Plasma proteome of wild-type and TCRα-deficient mice, naive or with systemic Candida albicans infection

Blood plasma was taken from young adult wild-type mice and from mice lacking the T-cell receptor α chain, either uninfected or 72 hours after an intravenous injection of Candida albicans yeast (clinical isolate SC5314). Intravenous Candida causes a disseminated fungal infection that models sepsis. Without TCRα, mice cannot assemble the αβ T-cell receptor and so lack conventional αβ T cells, while γδ T cells remain. Comparing the four groups separates the host response to infection from the part that depends on αβ T cells.

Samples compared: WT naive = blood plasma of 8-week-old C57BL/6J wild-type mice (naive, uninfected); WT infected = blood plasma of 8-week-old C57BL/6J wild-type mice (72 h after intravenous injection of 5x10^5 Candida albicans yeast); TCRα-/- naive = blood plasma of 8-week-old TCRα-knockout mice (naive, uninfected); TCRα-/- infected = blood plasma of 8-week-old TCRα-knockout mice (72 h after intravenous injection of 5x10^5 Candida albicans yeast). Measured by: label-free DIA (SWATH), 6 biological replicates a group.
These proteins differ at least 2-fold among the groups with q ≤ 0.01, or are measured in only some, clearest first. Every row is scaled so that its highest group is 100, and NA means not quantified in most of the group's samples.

gene_name	accession	protein	WT naive	WT infected	TCRα-/- naive	TCRα-/- infected
Saa2	P05367	Serum amyloid A-2 protein	<1	100	<1	29
Apcs	P12246	Serum amyloid P-component	1	91	3	100
Saa1	P05366	Serum amyloid A-1 protein	NA	100	<1	4
Orm2	P07361	Alpha-1-acid glycoprotein 2	<1	89	3	100
Serpina3n	Q91WP6	Serine protease inhibitor A3N	3	100	3	33
Lrg1	Q91XL1	LRRCT domain-containing protein	5	100	12	58
Aldob	Q91Y97	Fructose-bisphosphate aldolase B	2	100	4	<1
Lcn2	P11672	Neutrophil gelatinase-associated lipocalin	NA	100	<1	2
Itih4	A6X935	Inter alpha-trypsin inhibitor, heavy chain 4	8	100	11	67
Orm1	Q60590	Alpha-1-acid glycoprotein 1	9	100	15	78
Scgb1a1	Q06318	Uteroglobin	3	100	NA	5
Gstm1	P10649	Glutathione S-transferase Mu 1	2	100	1	1
Mbl2	P41317	Mannose-binding protein C	100	8	84	24
Itih3	Q61704	Inter-alpha-trypsin inhibitor heavy chain H3	9	100	18	74
Fga	E9PV24	Fibrinogen alpha chain	3	100	17	43
Pkm	P52480	Pyruvate kinase PKM	9	100	6	24
Fgg	Q8VCM7	Fibrinogen gamma chain	4	100	19	51
Cpb2	Q9JHH6	Carboxypeptidase B2	15	100	20	67
Hpx	Q91X72	Hemopexin	13	100	21	69
Aldoa	P05064	Fructose-bisphosphate aldolase A	2	100	NA	11
Mdh1	P14152	Malate dehydrogenase, cytoplasmic	5	100	NA	4
Serpina10	Q8R121	Protein Z-dependent protease inhibitor	10	49	17	100
Nme1/Nme2	P15532	Nucleoside diphosphate kinase A	11	100	NA	5
Fgb	Q8K0E8	Fibrinogen beta chain	6	100	19	79
Rbp4	Q00724	Retinol-binding protein 4	100	18	74	19
Rida	P52760	2-iminobutanoate/2-iminopropanoate deaminase	6	100	3	NA
Actb/Actg1	P60710	Actin, cytoplasmic 1	13	100	9	16
Lifr	P42703	Leukemia inhibitory factor receptor	75	14	100	43
Ltf	P08071	Lactotransferrin	21	100	20	26
Cp	Q61147	Ceruloplasmin	19	100	24	48
Igfals	P70389	Insulin-like growth factor-binding protein complex acid labile subunit	100	12	75	53
Eno1	P17182	Alpha-enolase	NA	100	NA	9
Apoc1	P34928	Apolipoprotein C-I	59	16	37	100
Apoc4	Q61268	Apolipoprotein C-IV	100	14	90	82
Ppia	P17742	Peptidyl-prolyl cis-trans isomerase A	15	100	8	16
Ambp	Q07456	Protein AMBP	21	100	25	62
Qsox1	Q8BND5	Sulfhydryl oxidase 1	28	100	39	75
Hsp90aa1/Hsp90ab1	P07901	Heat shock protein HSP 90-alpha	13	100	NA	9
Sod1	P08228	Superoxide dismutase [Cu-Zn]	21	100	11	21
Dbi	P31786	Acyl-CoA-binding protein	10	100	NA	10
Serpind1	P49182	Heparin cofactor 2	83	23	100	81
Apob	E9Q414	Apolipoprotein B-100	20	100	23	55
Mup17/Mup2	B5X0G2	Major urinary protein 17	20	100	46	27
Azgp1	Q64726	Zinc-alpha-2-glycoprotein	100	27	96	83
Txn	P10639	Thioredoxin	14	100	10	19
Igha	A0A0A6YXW6	Immunoglobulin heavy constant alpha	52	100	18	17
Gpld1	O70362	Phosphatidylinositol-glycan-specific phospholipase D	100	27	96	70
Acta2	P62737	Actin, aortic smooth muscle	26	100	16	18
Pltp	P55065	Phospholipid transfer protein	100	28	66	51
Eef1a1	P10126	Elongation factor 1-alpha 1	15	100	7	16
Mup2	P11589	Major urinary protein 2	21	100	40	27
Prdx6	O08709	Peroxiredoxin-6	19	100	NA	11
Apoc2	Q05020	Apolipoprotein C-II	90	29	100	79
Saa4	P31532	Serum amyloid A-4 protein	29	34	38	100
Apoc3	P33622	Apolipoprotein C-III	100	28	95	78
Mif	P34884	Macrophage migration inhibitory factor	14	100	NA	12
Prdx1	P35700	Peroxiredoxin-1	25	100	15	13
Gpx1	P11352	Glutathione peroxidase 1	31	100	14	27
Proz	Q9CQW3	Vitamin K-dependent protein Z	53	29	77	100
Agt	P11859	Angiotensinogen	40	100	30	39
Apom	Q9Z1R3	Apolipoprotein M	91	28	100	79
Pgk1	P09411	Phosphoglycerate kinase 1	NA	100	NA	12
Ldha	P06151	L-lactate dehydrogenase A chain	13	100	NA	16
Apoe	P08226	Apolipoprotein E	31	100	29	65
Pla2g7	Q60963	Platelet-activating factor acetylhydrolase	22	100	25	49
Tpi1	P17751	Triosephosphate isomerase	13	100	NA	12
Serpina6	Q06770	Corticosteroid-binding globulin	100	19	69	25
C5	P06684	Complement C5	71	29	99	100
Cfh	P06909	Complement factor H	37	92	41	100
Pygm	Q9WUB3	Glycogen phosphorylase, muscle form	NA	100	NA	17
Ttr	P07309	Transthyretin	100	47	71	29
Ighv5-17	A0A075B5R1	Ig-like domain-containing protein	28	17	100	64
Ywhaz	P63101	14-3-3 protein zeta/delta	13	100	NA	NA
Gapdh	P16858	Glyceraldehyde-3-phosphate dehydrogenase	43	100	11	36
Apoa2	P09813	Apolipoprotein A-II	100	22	72	65
C9	P06683	Complement component C9	46	31	80	100
Adh1	P00329	Alcohol dehydrogenase 1	15	100	13	NA
C8a	Q8K182	Complement component C8 alpha chain	33	49	70	100
Pon1	P52430	Serum paraoxonase/arylesterase 1	100	22	73	56
Hspa5	P20029	Endoplasmic reticulum chaperone BiP	14	100	NA	25
Apon	G3X9D6	Apolipoprotein N	32	39	44	100
Serpinc1	P32261	Antithrombin-III	100	41	81	75
Pfn1	P62962	Profilin-1	33	100	18	20
Mup3	P04939	Major urinary protein 3	NA	100	NA	24
Proc	P33587	Vitamin K-dependent protein C	56	33	63	100
Hrg	Q9ESB3	Histidine-rich glycoprotein	62	38	73	100
Lbp	Q61805	Lipopolysaccharide-binding protein	NA	100	27	85
Adipoq	Q60994	Adiponectin	100	59	60	37
Lcp1	Q61233	Plastin-2	29	100	NA	23
A1bg	Q19LI2	Alpha-1B-glycoprotein	76	20	100	29
Hspa8	P63017	Heat shock cognate 71 kDa protein	18	100	19	27
H2-Q10	P01898	H-2 class I histocompatibility antigen, Q10 alpha chain	100	39	89	60
Itih2	Q61703	Inter-alpha-trypsin inhibitor heavy chain H2	55	100	46	42
C1qc	Q02105	Complement C1q subcomponent subunit C	45	25	64	100
C8g	Q8VCG4	Complement component C8 gamma chain	41	50	72	100
Retnlg	Q8K426	Resistin-like gamma	48	100	32	25
Rnase4	Q9JJH1	Ribonuclease 4	NA	100	27	55
Sod3	O09164	Extracellular superoxide dismutase [Cu-Zn]	100	97	57	38
Vtn	P29788	Vitronectin	50	41	58	100
C8b	Q8BH35	Complement component C8 beta chain	36	52	67	100
Apoa4	P06728	Apolipoprotein A-IV	40	100	44	31
F13b	Q07968	Coagulation factor XIII B chain	100	43	84	61
P01878	P01878	Ig alpha chain C region	64	100	39	26
Cfb	P04186	Complement factor B	40	100	44	54
Serpinf2	Q61247	Alpha-2-antiplasmin	75	45	82	100
C3	P01027	Complement C3	47	48	53	100
Icam1	P13597	Intercellular adhesion molecule 1	37	100	NA	28
Cpn2	Q9DBB9	Carboxypeptidase N subunit 2	100	50	94	79
Mgam	A0A571BF69	Maltase-glucoamylase	100	50	80	38
Afm	O89020	Afamin	100	37	82	45
Lcat	P16301	Phosphatidylcholine-sterol acyltransferase	43	100	49	70
AI182371	A2AS37	Anaphylatoxin-like domain-containing protein	94	36	96	100
C1qa	P98086	Complement C1q subcomponent subunit A	43	31	59	100
Il18bp	Q9Z0M9	Interleukin-18-binding protein	NA	100	31	67
Il1rap	Q61730	Interleukin-1 receptor accessory protein	100	40	53	56
Ces1c	P23953	Carboxylesterase 1C	100	34	82	51
F7	P70375	Coagulation factor VII	31	NA	39	100
C1qb	P14106	Complement C1q subcomponent subunit B	38	35	58	100
Spp2	Q8K1I3	Secreted phosphoprotein 24	100	83	94	43
Tuba4a	P68368	Tubulin alpha-4A chain	NA	100	NA	29
P01787	P01787	Ig heavy chain V regions TEPC 15/S107/HPCM1/HPCM2/HPCM3	100	31	78	73
Serping1	P97290	Plasma protease C1 inhibitor	50	100	49	75
Ighv7-1	A0A075B5S2	Ig-like domain-containing protein	63	40	100	83
Gpx3	P46412	Glutathione peroxidase 3	100	48	92	72
Clec3b	P43025	Tetranectin	100	48	57	43
Serpina3m	Q03734	Serine protease inhibitor A3M	39	100	56	62
C4b	P01029	Complement C4-B	45	52	56	100
Kng2	Q6S9I3	HMW kininogen-II	44	99	47	100
Serpina1d	Q00897	Alpha-1-antitrypsin 1-4	100	50	68	59
Apod	P51910	Apolipoprotein D	53	100	48	63
Hgfac	Q9R098	Hepatocyte growth factor activator serine protease	100	45	97	84
Cst3	P21460	Cystatin-C	NA	100	NA	41
Ca3	P16015	Carbonic anhydrase 3	100	79	NA	52
Prg4	Q9JM99	Proteoglycan 4	NA	100	NA	46
Prdx5	P99029	Peroxiredoxin-5, mitochondrial	NA	100	NA	NA
Igfbp1	P47876	Insulin-like growth factor-binding protein 1	NA	100	NA	NA
Gsta3	P30115	Glutathione S-transferase A3	NA	100	NA	NA
Akr1a1	Q9JII6	Aldo-keto reductase family 1 member A1	NA	100	NA	NA
Gpd1	P13707	Glycerol-3-phosphate dehydrogenase [NAD(+)], cytoplasmic	NA	100	NA	NA
Ldhb	P16125	L-lactate dehydrogenase B chain	NA	100	NA	NA
Fah	P35505	Fumarylacetoacetase	NA	100	NA	NA
Chil3	O35744	Chitinase-like protein 3	NA	100	NA	NA
Fbp1	Q9QXD6	Fructose-1,6-bisphosphatase 1	NA	100	NA	NA
Sord	Q64442	Sorbitol dehydrogenase	NA	100	NA	NA
Idh1	O88844	Isocitrate dehydrogenase [NADP] cytoplasmic	NA	100	NA	NA
Ckm	P07310	Creatine kinase M-type	NA	100	NA	NA
Serpina3f	Q80X76	Serine protease inhibitor A3F	NA	100	NA	NA

Infected wild-type mice show a strong acute-phase signature: serum amyloid A1 and A2, lipocalin-2, Serpina3n and Lrg1 all peak there, while Rbp4 and Igfals fall in both infected groups. In infected knockouts, serum amyloid A and lipocalin-2 stay far lower, yet serum amyloid P and Orm2 reach their highest levels. Intracellular enzymes such as Aldob, Pkm, Gstm1 and Mdh1 also peak in infected wild-type plasma, most likely leaking from damaged tissue or blood cells rather than being secreted.